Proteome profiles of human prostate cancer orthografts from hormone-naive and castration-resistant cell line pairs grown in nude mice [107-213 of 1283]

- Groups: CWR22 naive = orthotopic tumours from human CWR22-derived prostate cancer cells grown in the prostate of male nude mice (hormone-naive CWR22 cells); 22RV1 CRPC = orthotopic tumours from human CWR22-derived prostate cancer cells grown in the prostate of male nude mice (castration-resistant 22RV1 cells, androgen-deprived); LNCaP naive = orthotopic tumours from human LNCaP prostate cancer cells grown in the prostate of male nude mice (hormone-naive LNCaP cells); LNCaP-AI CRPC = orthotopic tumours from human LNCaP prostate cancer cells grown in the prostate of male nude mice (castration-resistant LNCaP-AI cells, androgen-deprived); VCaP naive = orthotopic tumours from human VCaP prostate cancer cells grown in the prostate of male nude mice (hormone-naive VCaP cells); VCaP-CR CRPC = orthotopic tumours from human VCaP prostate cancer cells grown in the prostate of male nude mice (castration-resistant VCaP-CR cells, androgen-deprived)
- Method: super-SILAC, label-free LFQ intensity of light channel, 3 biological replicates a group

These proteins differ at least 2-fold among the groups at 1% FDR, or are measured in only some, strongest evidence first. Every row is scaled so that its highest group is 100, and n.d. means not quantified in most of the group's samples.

| gene name | description | CWR22 naive | 22RV1 CRPC | LNCaP naive | LNCaP-AI CRPC | VCaP naive | VCaP-CR CRPC |
| --- | --- | --- | --- | --- | --- | --- | --- |
| OCIAD2 | OCIA domain-containing protein 2 | 9 | 7 | 51 | 52 | 57 | 100 |
| KLK3 | Prostate-specific antigen | n.d. | 2 | 100 | 13 | 18 | 7 |
| SULT2B1 | Sulfotransferase 2B1 | 3 | 7 | 46 | 100 | 3 | n.d. |
| CTBS | Di-N-acetylchitobiase | 21 | 18 | 100 | 61 | 14 | 8 |
| UAP1 | UDP-N-acetylhexosamine pyrophosphorylase | 20 | 10 | 85 | 17 | 100 | 16 |
| CTSH | Pro-cathepsin H | 6 | 15 | 48 | 100 | 9 | 16 |
| HSPB6 | Heat shock protein beta-6 | 100 | 57 | 3 | 2 | 2 | 2 |
| ACP3 | Prostatic acid phosphatase | 18 | 16 | 29 | 12 | 97 | 100 |
| BLVRB | Flavin reductase (NADPH) | 47 | 18 | 100 | 90 | 12 | 9 |
| SMARCC1 | SWI/SNF complex subunit SMARCC1 | 18 | 22 | 17 | 11 | 100 | 81 |
| EPPK1 | Epiplakin | 20 | 41 | 92 | 100 | 26 | 12 |
| PLCB3 | 1-phosphatidylinositol 4,5-bisphosphate phosphodiesterase beta-3 | 29 | 48 | 11 | 9 | 97 | 100 |
| ALDH1L2 | Mitochondrial 10-formyltetrahydrofolate dehydrogenase | 100 | 27 | n.d. | 4 | 3 | n.d. |
| TMEM205 | Transmembrane protein 205 | 88 | 100 | 70 | 86 | 14 | 16 |
| GOLM1 | Golgi membrane protein 1 | 14 | 15 | 21 | 18 | 89 | 100 |
| CARS2 | Probable cysteine--tRNA ligase, mitochondrial | 31 | 20 | 19 | 13 | 86 | 100 |
| LLGL2 | LLGL scribble cell polarity complex component 2 | 100 | 71 | n.d. | 6 | 15 | 13 |
| CRELD2 | Protein disulfide isomerase CRELD2 | 69 | 100 | 24 | 54 | 18 | 10 |
| TXN | Thioredoxin | 17 | 10 | 33 | 20 | 83 | 100 |
| KLK2 | Kallikrein-2 | 26 | 6 | 32 | 50 | 100 | 51 |
| LAMB1 | Laminin subunit beta-1 | 15 | 31 | 5 | 7 | 100 | 61 |
| NIBAN1 | Protein Niban 1 | 100 | 25 | 42 | 9 | 34 | 33 |
| ERMP1 | Endoplasmic reticulum metallopeptidase 1 | 69 | 100 | 21 | 36 | 9 | 13 |
| HSD17B12 | Very-long-chain 3-oxoacyl-CoA reductase | 72 | 100 | 10 | 16 | 77 | 45 |
| RCC2 | Protein RCC2 | 25 | 33 | 11 | 14 | 100 | 66 |
| STAT6 | Signal transducer and activator of transcription 6 | 39 | 5 | n.d. | 11 | 75 | 100 |
| VAV2 | Guanine nucleotide exchange factor VAV2 | 28 | 31 | 15 | 12 | 100 | 72 |
| STBD1 | Starch-binding domain-containing protein 1 | 22 | 15 | 13 | 100 | 15 | 7 |
| LAMB2 | Laminin subunit beta-2 | n.d. | 8 | 98 | 100 | 8 | 5 |
| FDFT1 | Squalene synthase | 100 | 55 | 34 | 34 | 15 | 12 |
| DNPEP | Aspartyl aminopeptidase | 41 | 20 | 26 | 14 | 84 | 100 |
| TRIM36 | E3 ubiquitin-protein ligase TRIM36 | 100 | 4 | n.d. | 4 | 8 | 13 |
| DHRS7B | Dehydrogenase/reductase SDR family member 7B | 57 | 86 | 34 | 100 | 9 | 11 |
| IFI30 | Gamma-interferon-inducible lysosomal thiol reductase | 30 | 56 | 6 | 3 | n.d. | 100 |
| GSTM3 | Glutathione S-transferase Mu 3 | 46 | 13 | 71 | 100 | 16 | 11 |
| MVP | Major vault protein | 100 | 47 | n.d. | 7 | n.d. | n.d. |
| C2CD5 | C2 domain-containing protein 5 | 100 | 90 | n.d. | 9 | 37 | 37 |
| CAPZA2 | F-actin-capping protein subunit alpha-2 | 40 | 58 | 20 | 8 | 80 | 100 |
| AARS1 | Alanine--tRNA ligase, cytoplasmic | 62 | 67 | 100 | 99 | 16 | 17 |
| NHSL3 | NHS-like protein 3 | 11 | 19 | 68 | 100 | 17 | 22 |
| REPS2 | RalBP1-associated Eps domain-containing protein 2 | 16 | 9 | 100 | 39 | 63 | 69 |
| ZBTB10 | Zinc finger and BTB domain-containing protein 10 | 100 | 96 | 27 | 8 | 22 | 38 |
| SAFB2 | Scaffold attachment factor B2 | 37 | 30 | 10 | 15 | 68 | 100 |
| NECTIN2 | Nectin-2 | 17 | 14 | 26 | 9 | 82 | 100 |
| SPTBN2 | Spectrin beta chain, non-erythrocytic 2 | 16 | 23 | 68 | 54 | 83 | 100 |
| ST3GAL1 | CMP-N-acetylneuraminate-beta-galactosamide-alpha-2,3-sialyltransferase 1 | n.d. | 8 | 75 | 100 | n.d. | 2 |
| PHF3 | PHD finger protein 3 | 11 | 42 | 5 | 8 | 74 | 100 |
| ZNF331 | Zinc finger protein 331 | 23 | 9 | 13 | 9 | 61 | 100 |
| AR | Androgen receptor | 5 | 4 | n.d. | n.d. | 4 | 100 |
| TANC1 | Protein TANC1 | 11 | 6 | 100 | 33 | 24 | 32 |
| ESYT1 | Extended synaptotagmin-1 | 100 | 75 | 46 | 46 | 31 | 16 |
| RRM1 | Ribonucleoside-diphosphate reductase large subunit | 100 | 81 | 85 | 85 | 39 | 13 |
| TM9SF2 | Transmembrane 9 superfamily member 2 | 100 | 56 | 19 | 11 | 76 | 50 |
| SSR4 | Translocon-associated protein subunit delta | 47 | 68 | 56 | 100 | 15 | 16 |
| IBA57 | Iron-sulfur cluster assembly factor IBA57, mitochondrial | 60 | 100 | 92 | 87 | 15 | 9 |
| FKBP10 | Peptidyl-prolyl cis-trans isomerase FKBP10 | 17 | 46 | 100 | 71 | 17 | 21 |
| ABAT | 4-aminobutyrate aminotransferase, mitochondrial | 25 | 5 | 100 | 9 | 10 | 22 |
| AARS2 | Alanine--tRNA ligase, mitochondrial | 33 | 38 | 12 | 29 | 100 | 90 |
| APMAP | Adipocyte plasma membrane-associated protein | 21 | 14 | 100 | 50 | 46 | 41 |
| AKR1A1 | Aldo-keto reductase family 1 member A1 | 24 | 20 | 77 | 99 | 100 | 85 |
| S100P | Protein S100-P | 100 | n.d. | 7 | n.d. | n.d. | n.d. |
| GTF2E2 | Transcription initiation factor IIE subunit beta | 31 | 73 | 100 | 70 | 19 | 13 |
| MUC13 | Mucin-13 | 13 | 100 | n.d. | 5 | n.d. | n.d. |
| SEPTIN9 | Septin-9 | n.d. | 10 | 18 | 20 | 69 | 100 |
| MAOA | Amine oxidase [flavin-containing] A | 15 | 74 | 100 | 51 | 22 | 16 |
| SDC1 | Syndecan-1 | 10 | 77 | 15 | 24 | 27 | 100 |
| OCLN | Occludin | 14 | 35 | 65 | 93 | 100 | 93 |
| RAB20 | Ras-related protein Rab-20 | 11 | 7 | 21 | n.d. | 100 | 91 |
| MANBA | Beta-mannosidase | 11 | 17 | 27 | 100 | 6 | 10 |
| ENPP4 | Bis(5'-adenosyl)-triphosphatase ENPP4 | 31 | 13 | 28 | 100 | 10 | 10 |
| PLOD3 | Multifunctional procollagen lysine hydroxylase and glycosyltransferase LH3 | 100 | 48 | 36 | 20 | 33 | 13 |
| CROT | Peroxisomal carnitine O-octanoyltransferase | 73 | 100 | 14 | 15 | 11 | 18 |
| SFN | 14-3-3 protein sigma | 100 | 3 | n.d. | n.d. | n.d. | n.d. |
| MTHFD1L | Monofunctional C1-tetrahydrofolate synthase, mitochondrial | 35 | 100 | 12 | 31 | 56 | 57 |
| CTSB | Cathepsin B | 18 | 25 | 69 | 100 | 11 | 14 |
| FASTKD5 | FAST kinase domain-containing protein 5, mitochondrial | 16 | 100 | 10 | 7 | 16 | 18 |
| ERO1A | ERO1-like protein alpha | 58 | 69 | 33 | 100 | 20 | 11 |
| AADAT | Kynurenine/alpha-aminoadipate aminotransferase, mitochondrial | 24 | 11 | 100 | n.d. | n.d. | 4 |
| PLOD1 | Procollagen-lysine,2-oxoglutarate 5-dioxygenase 1 | 33 | 76 | 75 | 100 | 37 | 12 |
| GLO1 | Lactoylglutathione lyase | 8 | 5 | 35 | 5 | 59 | 100 |
| SLC25A11 | Mitochondrial 2-oxoglutarate/malate carrier protein | 50 | 34 | 62 | 100 | 11 | 14 |
| VPS13C | Intermembrane lipid transfer protein VPS13C | 47 | 36 | 16 | 6 | 90 | 100 |
| RSF1 | Remodeling and spacing factor 1 | 14 | 13 | 24 | 18 | 90 | 100 |
| PDF | Peptide deformylase, mitochondrial | 100 | 72 | 37 | 61 | 17 | 7 |
| PYGL | Glycogen phosphorylase, liver form | 100 | 10 | 9 | 65 | n.d. | n.d. |
| MGMT | Methylated-DNA--protein-cysteine methyltransferase | 15 | 14 | 83 | 100 | 43 | 39 |
| EPHX2 | Bifunctional epoxide hydrolase 2 | 100 | 56 | 21 | 20 | 46 | 64 |
| CMBL | Carboxymethylenebutenolidase homolog | 14 | 15 | 41 | 48 | 51 | 100 |
| SKIC2 | Superkiller complex protein 2 | 14 | 11 | 19 | 31 | 64 | 100 |
| SERPINH1 | Serpin H1 | 11 | 65 | n.d. | n.d. | 100 | 55 |
| SUGP2 | SURP and G-patch domain-containing protein 2 | 17 | 25 | 42 | 44 | 71 | 100 |
| GEMIN5 | Gem-associated protein 5 | 76 | 74 | 58 | 15 | 94 | 100 |
| BCL2L13 | Bcl-2-like protein 13 | 100 | 20 | 14 | 8 | 25 | 38 |
| GSTM2 | Glutathione S-transferase Mu 2 | 100 | 9 | n.d. | n.d. | n.d. | n.d. |
| HSD17B10 | 3-hydroxyacyl-CoA dehydrogenase type-2 | 100 | 84 | 78 | 89 | 20 | 20 |
| SLC27A3 | Long-chain fatty acid transport protein 3 | 57 | 100 | n.d. | n.d. | 23 | 6 |
| DCXR | L-xylulose reductase | 97 | 17 | 45 | 47 | 96 | 100 |
| COL6A1 | Collagen alpha-1(VI) chain | 13 | 50 | 100 | 42 | 14 | 13 |
| IGF2R | Cation-independent mannose-6-phosphate receptor | 35 | 32 | 100 | 22 | 17 | 14 |
| REXO2 | Oligoribonuclease, mitochondrial | 13 | 18 | 36 | 61 | 38 | 100 |
| SLC25A22 | Mitochondrial glutamate carrier 1 | 100 | 78 | 15 | 83 | 19 | 14 |
| DBI | Acyl-CoA-binding protein | 100 | 14 | 19 | 84 | 32 | 7 |
| NCAM2 | Neural cell adhesion molecule 2 | 20 | 16 | 100 | 39 | 10 | 9 |
| SAE1 | SUMO-activating enzyme subunit 1 | 92 | 100 | 13 | 46 | 86 | 84 |
| SHMT2 | Serine hydroxymethyltransferase, mitochondrial | 100 | 96 | 45 | 47 | 8 | 6 |
| BRD3 | Bromodomain-containing protein 3 | n.d. | 12 | 20 | 15 | 82 | 100 |
| ANXA4 | Annexin A4 | 100 | 74 | 53 | 47 | 28 | 15 |